== Metabolites in human clear cell renal cell carcinoma and adjacent kidney sampled with intact blood supply or after warm ischaemia ==

Patients undergoing radical nephrectomy for clear cell renal cell carcinoma received an infusion of 13C6-glucose under anaesthesia. Biopsies of the tumour and the adjacent normal kidney were taken during surgery while the organ was still perfused, and again from the same tissues after the kidney had been removed, following 10 to 60 minutes of warm ischaemia. Clear cell renal carcinoma is usually driven by loss of the VHL tumour suppressor, which causes a constitutive hypoxia-like response and rewires tumour metabolism. The comparison shows which tissue metabolite levels reflect the tumour itself and which reflect the loss of blood supply before sampling.

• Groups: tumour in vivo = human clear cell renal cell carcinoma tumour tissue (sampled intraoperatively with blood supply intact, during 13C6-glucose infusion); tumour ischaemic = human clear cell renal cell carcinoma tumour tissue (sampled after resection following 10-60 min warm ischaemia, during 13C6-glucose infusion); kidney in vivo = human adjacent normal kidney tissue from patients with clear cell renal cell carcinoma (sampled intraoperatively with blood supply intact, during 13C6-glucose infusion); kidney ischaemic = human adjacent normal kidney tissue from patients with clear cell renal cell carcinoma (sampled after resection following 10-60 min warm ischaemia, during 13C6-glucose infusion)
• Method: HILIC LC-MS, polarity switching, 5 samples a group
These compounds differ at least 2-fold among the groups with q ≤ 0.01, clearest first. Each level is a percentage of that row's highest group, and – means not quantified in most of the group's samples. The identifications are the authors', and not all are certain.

molecule,tumour in vivo,tumour ischaemic,kidney in vivo,kidney ischaemic
2-Hydroxyhippuric acid,4,4,69,100
Phenylacetylglutamine,5,3,58,100
CAR 6:0;DC,8,5,54,100
CAR 16:0;OH,4,15,24,100
Vanillylmandelic acid,12,9,100,97
N-Acetylaspartylglutamic acid,6,6,65,100
Uracil,9,32,4,100
N-Formylkynurenine,100,61,6,6
Succinyladenosine,5,13,16,100
4-Aminohippuric acid,8,8,56,100
N-Acetylaspartic acid,9,7,57,100
Kynurenine,100,57,12,14
CAR 18:2,10,31,16,100
4-Pyridoxic acid,12,10,65,100
Xanthosine,7,11,14,100
Thiamine,8,7,28,100
Glutarylcarnitine,12,15,72,100
2-Oxoglutaric acid,100,30,31,9
CAR 14:0,14,31,35,100
Palmitoleic acid,9,36,24,100
CAR 16:0;O,8,56,31,100
3-Hydroxydecanedioic acid,9,9,26,100
Phosphocreatine,100,20,64,14
Guanidinosuccinic acid,34,13,90,100
Kynurenic acid,13,10,56,100
CDP,55,9,100,18
epsilon-(gamma-Glutamyl)lysine,100,39,26,9
CAR 3:0;DC,18,23,57,100
Xanthine,41,100,13,84
NADP+,14,15,95,100
CAR 5:1,15,21,73,100
CAR 18:1,15,48,26,100
Glucuronic acid,36,15,100,81
CAR 16:0,15,95,29,100
CAR 14:1,23,45,50,100
Stachyose,100,36,24,14
Lactic acid,45,100,17,58
FAD,32,17,68,100
1-Methyladenosine,26,26,65,100
UDP-glucuronic acid,100,23,71,17
Aspartic acid,100,61,42,25
Succinic acid,20,51,22,100
CAR 12:0,28,52,35,100
Glycerol 3-phosphate,19,43,24,100
Glutamine,100,85,57,27
Trigonelline,21,26,75,100
CAR 20:4,23,29,23,100
N-Acetylputrescine,29,22,100,79
CAR 5:0,26,31,45,100
Hydroxyhexadecanoic acid,100,55,36,23
UDP-glucose,59,37,100,26
CAR 6:0,30,33,53,100
3-Hydroxytrimethyllysine,48,37,100,91
UMP,100,28,96,54
Glycerophosphoethanolamine,57,33,100,95
N-Acetylserine,100,75,52,31
Leucine,100,96,34,55
Phenylalanine,77,100,36,63
Lysine,93,100,44,52
Arginine,90,100,45,54

Hippurate conjugates, phenylacetylglutamine and N-acetylaspartate are highest in kidney, consistent with the kidney's role in handling and excreting these compounds, while kynurenine and N-formylkynurenine are highest in perfused tumour, in line with the tryptophan catabolism reported in this cancer. Ischaemic kidney carries the highest levels of many acylcarnitines and of nucleotide breakdown products such as uracil, xanthosine and succinyladenosine. Phosphocreatine and 2-oxoglutarate are lower after ischaemia in both tumour and kidney.